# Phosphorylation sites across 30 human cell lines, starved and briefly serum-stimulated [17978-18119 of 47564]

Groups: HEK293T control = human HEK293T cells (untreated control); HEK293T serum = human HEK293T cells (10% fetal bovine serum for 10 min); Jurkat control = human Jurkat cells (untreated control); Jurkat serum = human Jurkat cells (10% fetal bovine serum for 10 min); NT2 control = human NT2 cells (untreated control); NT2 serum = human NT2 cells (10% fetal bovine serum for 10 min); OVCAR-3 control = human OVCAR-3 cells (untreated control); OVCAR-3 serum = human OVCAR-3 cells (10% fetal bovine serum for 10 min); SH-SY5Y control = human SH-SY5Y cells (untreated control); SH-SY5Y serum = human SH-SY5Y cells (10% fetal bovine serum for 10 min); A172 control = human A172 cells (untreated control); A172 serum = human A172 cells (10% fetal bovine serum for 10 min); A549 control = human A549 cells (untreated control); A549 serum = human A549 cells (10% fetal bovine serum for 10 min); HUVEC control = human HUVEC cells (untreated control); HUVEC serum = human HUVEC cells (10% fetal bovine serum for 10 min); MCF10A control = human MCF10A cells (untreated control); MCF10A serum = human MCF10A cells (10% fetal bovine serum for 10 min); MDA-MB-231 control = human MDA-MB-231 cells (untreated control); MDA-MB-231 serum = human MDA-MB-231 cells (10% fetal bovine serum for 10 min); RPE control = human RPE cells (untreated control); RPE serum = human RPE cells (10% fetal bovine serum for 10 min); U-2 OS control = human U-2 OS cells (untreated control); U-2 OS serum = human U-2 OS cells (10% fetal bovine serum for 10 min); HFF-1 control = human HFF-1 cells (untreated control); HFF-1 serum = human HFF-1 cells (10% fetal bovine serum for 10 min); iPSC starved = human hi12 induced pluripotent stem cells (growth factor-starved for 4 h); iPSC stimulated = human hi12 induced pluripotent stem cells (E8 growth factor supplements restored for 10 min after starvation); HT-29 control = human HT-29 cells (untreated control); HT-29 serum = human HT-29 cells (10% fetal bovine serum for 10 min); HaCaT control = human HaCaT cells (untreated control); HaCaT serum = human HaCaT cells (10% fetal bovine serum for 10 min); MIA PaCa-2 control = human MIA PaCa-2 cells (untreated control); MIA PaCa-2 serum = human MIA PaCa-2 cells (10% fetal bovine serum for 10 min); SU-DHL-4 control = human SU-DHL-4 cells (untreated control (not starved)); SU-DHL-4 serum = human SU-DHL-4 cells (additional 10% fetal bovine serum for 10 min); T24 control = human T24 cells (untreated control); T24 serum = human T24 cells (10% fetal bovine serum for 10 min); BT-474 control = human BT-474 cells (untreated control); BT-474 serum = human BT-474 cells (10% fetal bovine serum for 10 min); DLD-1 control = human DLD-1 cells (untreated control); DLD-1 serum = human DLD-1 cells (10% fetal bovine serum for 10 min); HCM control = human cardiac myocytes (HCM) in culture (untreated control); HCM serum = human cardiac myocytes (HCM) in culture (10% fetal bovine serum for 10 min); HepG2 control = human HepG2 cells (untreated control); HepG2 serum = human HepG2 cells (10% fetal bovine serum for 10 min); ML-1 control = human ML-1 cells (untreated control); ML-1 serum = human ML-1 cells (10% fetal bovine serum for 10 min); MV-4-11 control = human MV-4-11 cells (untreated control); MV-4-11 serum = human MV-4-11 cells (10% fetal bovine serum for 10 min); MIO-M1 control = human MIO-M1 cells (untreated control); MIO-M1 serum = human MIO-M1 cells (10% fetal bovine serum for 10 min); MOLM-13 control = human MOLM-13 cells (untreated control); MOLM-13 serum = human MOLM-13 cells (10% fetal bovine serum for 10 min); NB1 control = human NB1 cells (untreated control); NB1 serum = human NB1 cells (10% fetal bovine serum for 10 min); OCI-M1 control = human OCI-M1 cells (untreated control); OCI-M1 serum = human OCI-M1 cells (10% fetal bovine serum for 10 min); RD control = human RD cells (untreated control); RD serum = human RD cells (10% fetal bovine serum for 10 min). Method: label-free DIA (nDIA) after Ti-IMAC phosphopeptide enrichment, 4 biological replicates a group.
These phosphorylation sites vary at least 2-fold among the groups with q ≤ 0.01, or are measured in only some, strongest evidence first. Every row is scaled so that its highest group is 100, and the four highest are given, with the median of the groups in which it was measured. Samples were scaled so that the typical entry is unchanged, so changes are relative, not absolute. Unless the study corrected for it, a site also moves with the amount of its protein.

gene,site,protein_id,protein_name,levels
CDC25B,S50,P30305,M-phase inducer phosphatase 2,"OVCAR-3 serum (100), MCF10A serum (74), BT-474 serum (66), U-2 OS serum (56), median of 20 (26)"
EPS15,T777,P42566,Epidermal growth factor receptor substrate 15,"HepG2 serum (100), MIO-M1 control (95), HCM serum (66), HT-29 serum (63), median of 60 (11)"
DHX15,S155,O43143,ATP-dependent RNA helicase DHX15,"ML-1 serum (100), MCF10A control (94), MCF10A serum (79), ML-1 control (71), median of 26 (15)"
FAM171B,S405,Q6P995,Protein FAM171B,"HFF-1 control (100), HFF-1 serum (49), RPE control (37), HCM control (35), median of 32 (17)"
NCKAP5L,S571,Q9HCH0,Nck-associated protein 5-like,"iPSC stimulated (100), RPE control (77), OVCAR-3 serum (76), RPE serum (73), median of 42 (24)"
SIRT1,S747,Q96EB6,NAD-dependent protein deacetylase sirtuin-1,"HEK293T control (100), SH-SY5Y control (87), NT2 control (73), SH-SY5Y serum (63), median of 46 (13)"
ZNF174,S195,Q15697,Zinc finger protein 174,"OCI-M1 control (100), Jurkat serum (100), Jurkat control (97), OCI-M1 serum (95), median of 60 (26)"
TAGLN,S85,Q01995,Transgelin,"HCM serum (100), HCM control (88), HFF-1 control (57), HFF-1 serum (34), median of 16 (9)"
ARFGAP1,S246,Q8N6T3,ADP-ribosylation factor GTPase-activating protein 1,"T24 control (100), T24 serum (44), HFF-1 control (17), HFF-1 serum (14), median of 26 (3)"
NBEAL2,S39,Q6ZNJ1,Neurobeachin-like protein 2,"Jurkat control (100), Jurkat serum (83), HT-29 control (79), OCI-M1 serum (64), median of 28 (28)"
SRF,S224,P11831,Serum response factor,"HepG2 serum (100), HepG2 control (99), Jurkat control (96), Jurkat serum (91), median of 60 (25)"
TSHZ1,S827,Q6ZSZ6,Teashirt homolog 1,"HFF-1 serum (100), HFF-1 control (64), HCM serum (8), HCM control (8), median of 12 (5)"
RFC1,S156,P35251,Replication factor C subunit 1,"SU-DHL-4 control (100), SU-DHL-4 serum (89), DLD-1 serum (78), HepG2 control (74), median of 60 (40)"
MCTP2,S49,Q6DN12,Multiple C2 and transmembrane domain-containing protein 2,"HaCaT serum (100), ML-1 serum (91), MCF10A serum (87), HFF-1 serum (86), median of 20 (23)"
RPRD2,S638,Q5VT52,Regulation of nuclear pre-mRNA domain-containing protein 2,"T24 control (100), BT-474 serum (91), NB1 control (82), RD serum (75), median of 44 (45)"
DENND2B,S84,P78524,DENN domain-containing protein 2B,"RD control (100), RD serum (66), MIO-M1 serum (56), A172 control (53), median of 26 (23)"
SHTN1,S467,A0MZ66,Shootin-1,"OVCAR-3 serum (100), OVCAR-3 control (46), A172 serum (10), HEK293T control (8), median of 20 (3)"
MEF2A,S408,Q02078,Myocyte-specific enhancer factor 2A,"SU-DHL-4 serum (100), SU-DHL-4 control (100), RPE control (91), T24 control (77), median of 60 (15)"
MICALL1,S324,Q8N3F8,MICAL-like protein 1,"HUVEC serum (100), HUVEC control (93), HEK293T serum (41), HEK293T control (34), median of 26 (14)"
BMP2K,S689,Q9NSY1,BMP-2-inducible protein kinase,"OCI-M1 control (100), OCI-M1 serum (89), Jurkat serum (75), MDA-MB-231 serum (73), median of 58 (24)"
PDE4A,S302,P27815,"3',5'-cyclic-AMP phosphodiesterase 4A","HCM control (100), HCM serum (99), OCI-M1 serum (83), MDA-MB-231 control (82), median of 18 (26)"
MAP3K5,S1240,Q99683,Mitogen-activated protein kinase kinase kinase 5,"MCF10A serum (100), MCF10A control (49), HCM serum (44), ML-1 serum (33), median of 18 (8)"
RPL4,S87,P36578,Large ribosomal subunit protein uL4,"MOLM-13 control (100), MOLM-13 serum (81), Jurkat serum (18), Jurkat control (17), median of 16 (4)"
KDM3B,S773,Q7LBC6,Lysine-specific demethylase 3B,"MV-4-11 control (100), MV-4-11 serum (97), MOLM-13 serum (91), OCI-M1 control (91), median of 44 (28)"
HAUS6,T858,Q7Z4H7,HAUS augmin-like complex subunit 6,"OVCAR-3 control (100), OVCAR-3 serum (90), Jurkat control (78), HEK293T control (78), median of 48 (23)"
DCP1A,S523,Q9NPI6,mRNA-decapping enzyme 1A,"Jurkat serum (100), Jurkat control (93), HepG2 control (58), NB1 control (57), median of 60 (26)"
LEMD3,S402,Q9Y2U8,Inner nuclear membrane protein Man1,"OCI-M1 control (100), OCI-M1 serum (97), BT-474 serum (93), iPSC stimulated (90), median of 60 (31)"
CCNL1,S342,Q9UK58,Cyclin-L1,"NT2 control (100), Jurkat control (95), Jurkat serum (89), NT2 serum (79), median of 56 (35)"
ARHGAP32,S682,A7KAX9,Rho GTPase-activating protein 32,"HaCaT serum (100), HaCaT control (59), HT-29 serum (35), HT-29 control (26), median of 14 (7)"
SLAIN2,S462 and/or S467,Q9P270,SLAIN motif-containing protein 2,"OVCAR-3 control (100), T24 control (92), U-2 OS control (82), OVCAR-3 serum (80), median of 58 (29)"
NRBP2,T409,Q9NSY0,Nuclear receptor-binding protein 2,"HFF-1 control (100), RPE control (78), HCM control (64), HUVEC control (63), median of 32 (5)"
PBK,S32,Q96KB5,Lymphokine-activated killer T-cell-originated protein kinase,"DLD-1 serum (100), OVCAR-3 control (98), MIO-M1 control (94), U-2 OS serum (83), median of 30 (42)"
SRA1,S75,Q9HD15,Steroid receptor RNA activator 1,"U-2 OS serum (100), ML-1 control (97), U-2 OS control (91), DLD-1 serum (78), median of 30 (39)"
ARHGAP19,T404,Q14CB8,Rho GTPase-activating protein 19,"Jurkat serum (100), HEK293T control (91), Jurkat control (90), MV-4-11 serum (80), median of 46 (23)"
CCT3,T459,P49368,T-complex protein 1 subunit gamma,"RD control (100), RD serum (74), MIO-M1 control (70), MIO-M1 serum (67), median of 34 (14)"
CPEB4,S255,Q17RY0,Cytoplasmic polyadenylation element-binding protein 4,"OVCAR-3 serum (100), OVCAR-3 control (95), RPE control (94), HepG2 control (76), median of 42 (22)"
MMGT1,S120,Q8N4V1,ER membrane protein complex subunit 5,"A549 control (100), A549 serum (88), SH-SY5Y control (86), HEK293T serum (86), median of 30 (20)"
SMG1,S1903,Q96Q15,Serine/threonine-protein kinase SMG1,"U-2 OS serum (100), OCI-M1 control (92), U-2 OS control (86), OCI-M1 serum (70), median of 36 (31)"
MSL1,S333,Q68DK7,Male-specific lethal 1 homolog,"HT-29 serum (100), HaCaT control (77), HaCaT serum (67), HT-29 control (63), median of 22 (12)"
RPRD2,T732,Q5VT52,Regulation of nuclear pre-mRNA domain-containing protein 2,"NB1 control (100), NB1 serum (93), SH-SY5Y control (84), HEK293T serum (74), median of 58 (44)"
AMOT,S229,Q4VCS5,Angiomotin,"HEK293T control (100), HEK293T serum (54), MIO-M1 serum (35), MIO-M1 control (30), median of 14 (6)"
PBRM1,S681,Q86U86,Protein polybromo-1,"MOLM-13 serum (100), MOLM-13 control (80), SU-DHL-4 control (42), SU-DHL-4 serum (15), median of 6 (15)"
SEC23IP,S126,Q9Y6Y8,SEC23-interacting protein,"DLD-1 control (100), HEK293T control (86), HCM control (66), HEK293T serum (54), median of 14 (35)"
PTPRG,S1182,P23470,Receptor-type tyrosine-protein phosphatase gamma,"OVCAR-3 serum (100), OVCAR-3 control (98), T24 control (85), T24 serum (78), median of 38 (24)"
GSE1,S970,Q14687,Genetic suppressor element 1,"SH-SY5Y control (100), SH-SY5Y serum (56), OCI-M1 control (54), OCI-M1 serum (42), median of 14 (5)"
RBM20,S1047,Q5T481,RNA-binding protein 20,"NB1 control (100), ML-1 control (88), HEK293T serum (80), A549 serum (78), median of 26 (4)"
FOXK1,T247,P85037,Forkhead box protein K1,"HT-29 serum (100), HT-29 control (62), MOLM-13 control (34), MOLM-13 serum (33), median of 28 (9)"
EPB41L4A,S334,Q9HCS5,Band 4.1-like protein 4A,"OVCAR-3 control (100), OVCAR-3 serum (78), T24 serum (11), ML-1 serum (9), median of 12 (6)"
ARL6IP6,S60,Q8N6S5,ADP-ribosylation factor-like protein 6-interacting protein 6,"NB1 serum (100), NB1 control (93), MIO-M1 serum (61), T24 serum (56), median of 56 (21)"
DOCK5,S612,Q9H7D0,Dedicator of cytokinesis protein 5,"T24 control (100), NB1 control (100), NB1 serum (83), MIO-M1 control (72), median of 26 (36)"
ARFGAP1,T135,Q8N6T3,ADP-ribosylation factor GTPase-activating protein 1,"HUVEC control (100), HUVEC serum (97), HepG2 control (55), HepG2 serum (52), median of 60 (21)"
SPTBN1,S817,Q01082,"Spectrin beta chain, non-erythrocytic 1","iPSC stimulated (100), U-2 OS serum (67), U-2 OS control (47), iPSC starved (36), median of 28 (6)"
SFSWAP,S889,Q12872,"Splicing factor, suppressor of white-apricot homolog","Jurkat serum (100), HEK293T control (99), HEK293T serum (95), iPSC stimulated (89), median of 38 (53)"
SNIP1,S229,Q8TAD8,Smad nuclear-interacting protein 1,"MOLM-13 serum (100), MIA PaCa-2 serum (70), MIA PaCa-2 control (69), U-2 OS control (66), median of 28 (12)"
FOXC2,S240,Q99958,Forkhead box protein C2,"RPE serum (100), RPE control (87), HUVEC serum (86), HUVEC control (72), median of 14 (33)"
CLASP2,S459,O75122,CLIP-associating protein 2,"MCF10A control (100), A549 control (95), NT2 serum (81), MV-4-11 control (81), median of 60 (50)"
ILF3,S190,Q12906,Interleukin enhancer-binding factor 3,"RD serum (100), RD control (91), OCI-M1 control (73), BT-474 serum (70), median of 50 (33)"
FLNA,S2615,P21333,Filamin-A,"A172 control (100), A172 serum (87), HFF-1 control (85), HUVEC control (81), median of 32 (38)"
VIM,T63,P08670,Vimentin,"HFF-1 serum (100), MIO-M1 serum (76), HCM serum (72), HFF-1 control (58), median of 20 (21)"
POLR2M,S72,P0CAP2,DNA-directed RNA polymerase II subunit GRINL1A,"MIO-M1 serum (100), ML-1 serum (61), ML-1 control (45), HaCaT serum (35), median of 54 (14)"
AEBP2,S24,Q6ZN18,Zinc finger protein AEBP2,"NT2 control (100), NT2 serum (76), HepG2 control (69), Jurkat control (59), median of 60 (13)"
ASCL2,S28,Q99929,Achaete-scute homolog 2,"BT-474 serum (100), BT-474 control (91), DLD-1 serum (89), DLD-1 control (85), median of 8 (1)"
ZNF423,S1054,Q2M1K9,Zinc finger protein 423,"NT2 control (100), NT2 serum (76), iPSC stimulated (55), iPSC starved (54), median of 14 (18)"
MDH1,S89,P40925,"Malate dehydrogenase, cytoplasmic","HCM control (100), DLD-1 control (97), HepG2 control (74), RD control (62), median of 38 (22)"
SEC62,S341,Q99442,Translocation protein SEC62,"SU-DHL-4 control (100), SU-DHL-4 serum (88), HCM serum (80), HCM control (76), median of 60 (29)"
MPG,T67,P29372,DNA-3-methyladenine glycosylase,"ML-1 serum (100), MV-4-11 serum (67), MIO-M1 serum (56), MV-4-11 control (53), median of 20 (18)"
DCAF12,S15,Q5T6F0,DDB1- and CUL4-associated factor 12,"MV-4-11 serum (100), MV-4-11 control (96), Jurkat control (91), Jurkat serum (79), median of 60 (38)"
TANC2,S404,Q9HCD6,Protein TANC2,"OVCAR-3 control (100), OVCAR-3 serum (63), SH-SY5Y control (56), T24 serum (35), median of 14 (18)"
CDC25C,S38,P30307,M-phase inducer phosphatase 3,"DLD-1 control (100), iPSC starved (66), HaCaT serum (65), iPSC stimulated (65), median of 30 (31)"
NRSN2,S188,Q9GZP1,Neurensin-2,"NB1 serum (100), NB1 control (84), OVCAR-3 serum (33), T24 serum (29), median of 26 (6)"
HIVEP2,S166,P31629,Transcription factor HIVEP2,"HCM control (100), RD control (99), RD serum (71), HCM serum (57), median of 22 (20)"
EIF5B,S66,O60841,Eukaryotic translation initiation factor 5B,"MIA PaCa-2 serum (100), MIA PaCa-2 control (89), A549 control (88), MCF10A serum (78), median of 60 (50)"
CRYZL1,S143,O95825,Quinone oxidoreductase-like protein 1,"DLD-1 control (100), OCI-M1 control (97), A172 control (77), A172 serum (76), median of 36 (19)"
MRTFA,S454,Q969V6,Myocardin-related transcription factor A,"HFF-1 serum (100), U-2 OS control (67), A549 serum (64), A172 control (63), median of 50 (35)"
NHS,S479,Q6T4R5,Actin remodeling regulator NHS,"A549 control (100), HT-29 serum (100), HFF-1 control (91), DLD-1 control (82), median of 38 (36)"
CIT,S582,O14578,Citron Rho-interacting kinase,"MIA PaCa-2 serum (100), NB1 serum (100), NB1 control (96), MIA PaCa-2 control (90), median of 56 (29)"
EVI2A,T216,P22794,Protein EVI2A,"MIO-M1 control (100), MIO-M1 serum (63), SU-DHL-4 control (52), MDA-MB-231 control (37), median of 16 (8)"
TBKBP1,S385,A7MCY6,TANK-binding kinase 1-binding protein 1,"OCI-M1 control (100), OCI-M1 serum (96), MOLM-13 control (49), MV-4-11 control (46), median of 34 (18)"
MARK3,T507,P27448,MAP/microtubule affinity-regulating kinase 3,"OVCAR-3 control (100), ML-1 serum (71), OVCAR-3 serum (67), T24 control (63), median of 60 (21)"
PIN1,S154,Q13526,Peptidyl-prolyl cis-trans isomerase NIMA-interacting 1,"HCM control (100), HFF-1 control (95), HCM serum (87), HFF-1 serum (81), median of 60 (17)"
DBF4,T345,Q9UBU7,Protein DBF4 homolog A,"iPSC stimulated (100), iPSC starved (96), MOLM-13 control (66), OCI-M1 control (59), median of 40 (18)"
CCDC174,S197,Q6PII3,Coiled-coil domain-containing protein 174,"SH-SY5Y control (100), Jurkat serum (97), Jurkat control (95), OVCAR-3 control (91), median of 50 (40)"
TMF1,S328,P82094,TATA element modulatory factor,"HCM serum (100), A172 serum (99), T24 serum (98), HCM control (90), median of 60 (17)"
WDR70,S621,Q9NW82,WD repeat-containing protein 70,"iPSC stimulated (100), MIA PaCa-2 serum (94), iPSC starved (92), HaCaT serum (73), median of 36 (28)"
CTNND1,T869,O60716,Catenin delta-1,"MCF10A serum (100), MCF10A control (86), HUVEC control (77), HaCaT serum (70), median of 46 (32)"
TASOR,S1139,Q9UK61,Protein TASOR,"MOLM-13 control (100), RD serum (90), MOLM-13 serum (82), RD control (77), median of 24 (21)"
BCL2L12,S189,Q9HB09,Bcl-2-like protein 12,"T24 control (100), RD control (93), RD serum (77), MDA-MB-231 control (75), median of 60 (36)"
ZBTB5,S234,O15062,Zinc finger and BTB domain-containing protein 5,"NB1 control (100), NB1 serum (96), SH-SY5Y serum (8), HaCaT control (6), median of 20 (3)"
NUAK1,S445,O60285,NUAK family SNF1-like kinase 1,"A172 serum (100), A172 control (96), U-2 OS control (75), U-2 OS serum (70), median of 24 (12)"
EPHA7,Y810,Q15375,Ephrin type-A receptor 7,"OCI-M1 serum (100), HCM control (95), HCM serum (91), OCI-M1 control (86), median of 58 (31)"
PKP4,Y1098,Q99569,Plakophilin-4,"HFF-1 serum (100), MV-4-11 serum (51), MV-4-11 control (50), A549 control (24), median of 24 (7)"
PEAR1,S1009,Q5VY43,Platelet endothelial aggregation receptor 1,"HUVEC serum (100), HUVEC control (90), HCM control (4), HCM serum (1), median of 8 (<1)"
ZFP62,S97,Q8NB50,Zinc finger protein 62 homolog,"BT-474 control (100), BT-474 serum (97), SH-SY5Y control (74), OCI-M1 serum (71), median of 58 (19)"
SPEG,S2109,Q15772,Striated muscle preferentially expressed protein kinase,"A172 serum (100), RD control (58), A172 control (50), RD serum (44), median of 12 (27)"
OTUD5,S508,Q96G74,OTU domain-containing protein 5,"HEK293T serum (100), HEK293T control (94), HT-29 control (82), HT-29 serum (76), median of 60 (38)"
TLN1,S2279,Q9Y490,Talin-1,"MV-4-11 serum (100), HUVEC control (93), MV-4-11 control (82), RPE serum (74), median of 18 (6)"
SMG7,S897,Q92540,Nonsense-mediated mRNA decay factor SMG7,"OVCAR-3 control (100), NT2 control (99), OVCAR-3 serum (92), NT2 serum (81), median of 54 (26)"
ERCC6L,S980,Q2NKX8,DNA excision repair protein ERCC-6-like,"T24 serum (100), T24 control (74), U-2 OS serum (57), iPSC stimulated (55), median of 30 (19)"
KRT8,S478,P05787,"Keratin, type II cytoskeletal 8","HepG2 serum (100), HepG2 control (97), HT-29 control (79), HT-29 serum (47), median of 18 (17)"
MGA,S1430,Q8IWI9,MAX gene-associated protein,"HepG2 serum (100), MOLM-13 control (94), MOLM-13 serum (89), HepG2 control (77), median of 44 (20)"
ANKS1A,S589,Q92625,Ankyrin repeat and SAM domain-containing protein 1A,"OVCAR-3 serum (100), OVCAR-3 control (95), BT-474 serum (76), HaCaT control (72), median of 24 (23)"
RABEPK,S191,Q7Z6M1,Rab9 effector protein with kelch motifs,"HaCaT control (100), HaCaT serum (78), MDA-MB-231 serum (64), MDA-MB-231 control (58), median of 50 (23)"
SEC24B,T329,O95487,Protein transport protein Sec24B,"DLD-1 serum (100), NB1 serum (97), DLD-1 control (96), A172 serum (90), median of 50 (38)"
TJP3,S112,O95049,Tight junction protein ZO-3,"OVCAR-3 serum (100), HaCaT control (95), OVCAR-3 control (67), HaCaT serum (65), median of 22 (13)"
PKP2,S82,Q99959,Plakophilin-2,"MCF10A serum (100), DLD-1 control (90), DLD-1 serum (88), iPSC stimulated (82), median of 40 (25)"
GAPVD1,T762,Q14C86,GTPase-activating protein and VPS9 domain-containing protein 1,"MV-4-11 serum (100), MV-4-11 control (79), Jurkat control (71), MOLM-13 serum (67), median of 52 (20)"
L1CAM,S1194,P32004,Neural cell adhesion molecule L1,"T24 serum (100), ML-1 serum (56), T24 control (44), HFF-1 serum (42), median of 20 (12)"
GRB10,S474,Q13322,Growth factor receptor-bound protein 10,"HUVEC control (100), RD serum (94), HUVEC serum (91), RD control (87), median of 26 (33)"
MCM3,S415,P25205,DNA replication licensing factor MCM3,"MOLM-13 serum (100), MOLM-13 control (90), SU-DHL-4 serum (19), SU-DHL-4 control (15), median of 12 (7)"
HNRNPM,S528,P52272,Heterogeneous nuclear ribonucleoprotein M,"HT-29 control (100), HCM control (69), BT-474 control (67), MOLM-13 control (57), median of 46 (20)"
ADAR,T191,P55265,Double-stranded RNA-specific adenosine deaminase,"OCI-M1 control (100), OCI-M1 serum (73), HT-29 serum (51), HT-29 control (42), median of 32 (11)"
POLR2A,S1899,P24928,DNA-directed RNA polymerase II subunit RPB1,"MV-4-11 serum (100), MV-4-11 control (94), OCI-M1 serum (81), OCI-M1 control (79), median of 20 (33)"
ZHX3,S604,Q9H4I2,Zinc fingers and homeoboxes protein 3,"MIO-M1 serum (100), HFF-1 serum (87), MIA PaCa-2 control (56), T24 control (54), median of 36 (17)"
RB1,T356,P06400,Retinoblastoma-associated protein,"Jurkat control (100), Jurkat serum (91), MDA-MB-231 serum (90), MDA-MB-231 control (82), median of 60 (32)"
RICTOR,S1385,Q6R327,Rapamycin-insensitive companion of mTOR,"HFF-1 control (100), HepG2 serum (94), HepG2 control (90), MIO-M1 control (89), median of 60 (38)"
FOXJ2,S46,Q9P0K8,Forkhead box protein J2,"T24 control (100), NT2 control (90), U-2 OS control (87), U-2 OS serum (83), median of 60 (40)"
AHNAK2,T408,Q8IVF2,Protein AHNAK2,"RPE control (100), HaCaT control (66), A172 control (58), HCM control (45), median of 32 (11)"
ATG9A,S14,Q7Z3C6,Autophagy-related protein 9A,"A549 serum (100), RPE serum (91), MDA-MB-231 serum (77), RPE control (47), median of 20 (24)"
ACBD4,S166,Q8NC06,Acyl-CoA-binding domain-containing protein 4,"A549 serum (100), A549 control (99), HepG2 serum (64), HepG2 control (60), median of 52 (18)"
FADS2,S100,O95864,Acyl-CoA 6-desaturase,"MV-4-11 control (100), MV-4-11 serum (55), OCI-M1 control (1), Jurkat serum (<1), median of 10 (<1)"
AKR1B1,S215,P15121,Aldo-keto reductase family 1 member B1,"A549 control (100), A549 serum (73), ML-1 serum (57), ML-1 control (21), median of 18 (2)"
CEP135,S439,Q66GS9,Centrosomal protein of 135 kDa,"HEK293T control (100), HEK293T serum (99), SU-DHL-4 control (97), Jurkat control (87), median of 60 (34)"
FLNA,S2319,P21333,Filamin-A,"HFF-1 serum (100), MV-4-11 serum (81), HCM serum (53), MV-4-11 control (45), median of 18 (11)"
EIF3E,S399,P60228,Eukaryotic translation initiation factor 3 subunit E,"iPSC stimulated (100), iPSC starved (95), MDA-MB-231 serum (82), OVCAR-3 control (81), median of 60 (44)"
TCF20,S574,Q9UGU0,Transcription factor 20,"SH-SY5Y control (100), SH-SY5Y serum (98), OVCAR-3 serum (91), HEK293T serum (88), median of 60 (26)"
ZNF423,S1160,Q2M1K9,Zinc finger protein 423,"NT2 control (100), NT2 serum (79), SH-SY5Y control (23), SH-SY5Y serum (15), median of 10 (9)"
KLC1,S460,Q07866,Kinesin light chain 1,"MDA-MB-231 serum (100), MDA-MB-231 control (85), HaCaT control (80), HaCaT serum (74), median of 58 (24)"
TET2,T1122,Q6N021,Methylcytosine dioxygenase TET2,"MOLM-13 serum (100), MOLM-13 control (100), NB1 control (63), NB1 serum (60), median of 28 (31)"
BAZ2B,S1269,Q9UIF8,Bromodomain adjacent to zinc finger domain protein 2B,"MOLM-13 serum (100), MOLM-13 control (95), MV-4-11 serum (80), MV-4-11 control (79), median of 26 (18)"
ADGRA2,S982,Q96PE1,Adhesion G protein-coupled receptor A2,"HFF-1 control (100), HFF-1 serum (69), MIO-M1 serum (40), HCM control (35), median of 14 (15)"
REV3L,S2147,O60673,DNA polymerase zeta catalytic subunit,"HFF-1 serum (100), HFF-1 control (53), OVCAR-3 serum (28), SU-DHL-4 serum (24), median of 28 (11)"
MTSS2,S538,Q765P7,Protein MTSS 2,"HFF-1 serum (100), MIO-M1 control (80), HFF-1 control (78), MIO-M1 serum (74), median of 8 (74)"
SRRM2,S506,Q9UQ35,Serine/arginine repetitive matrix protein 2,"RD serum (100), RD control (94), NT2 control (81), SU-DHL-4 serum (66), median of 54 (23)"
PSEN1,S59,P49768,Presenilin-1,"HaCaT serum (100), HaCaT control (3), OVCAR-3 control (<1), OVCAR-3 serum (<1), median of 8 (<1)"
ZNRF2,S82,Q8NHG8,E3 ubiquitin-protein ligase ZNRF2,"MIO-M1 serum (100), SU-DHL-4 control (60), ML-1 control (54), HaCaT serum (50), median of 58 (17)"
MTDH,S478,Q86UE4,Protein LYRIC,"OCI-M1 control (100), OCI-M1 serum (95), MOLM-13 serum (84), MOLM-13 control (78), median of 24 (23)"
ITGB1BP1,S25,O14713,Integrin beta-1-binding protein 1,"HT-29 control (100), HCM control (98), BT-474 control (79), HT-29 serum (46), median of 32 (7)"
NUP98,T546,P52948,Nuclear pore complex protein Nup98-Nup96,"HepG2 serum (100), HepG2 control (91), RD serum (65), RD control (58), median of 52 (18)"
SLC6A15,S699,Q9H2J7,Sodium-dependent neutral amino acid transporter B(0)AT2,"MCF10A control (100), MCF10A serum (91), HEK293T serum (12), NB1 serum (8), median of 12 (4)"
MAP9,S392,Q49MG5,Microtubule-associated protein 9,"ML-1 serum (100), OVCAR-3 serum (98), MCF10A serum (94), RPE serum (52), median of 20 (6)"
H1-4,T18,P10412,Histone H1.4,"OVCAR-3 control (100), BT-474 control (94), OVCAR-3 serum (90), BT-474 serum (88), median of 60 (40)"
MAP1B,S1772,P46821,Microtubule-associated protein 1B,"MIO-M1 serum (100), HCM serum (99), NB1 serum (97), NB1 control (70), median of 32 (10)"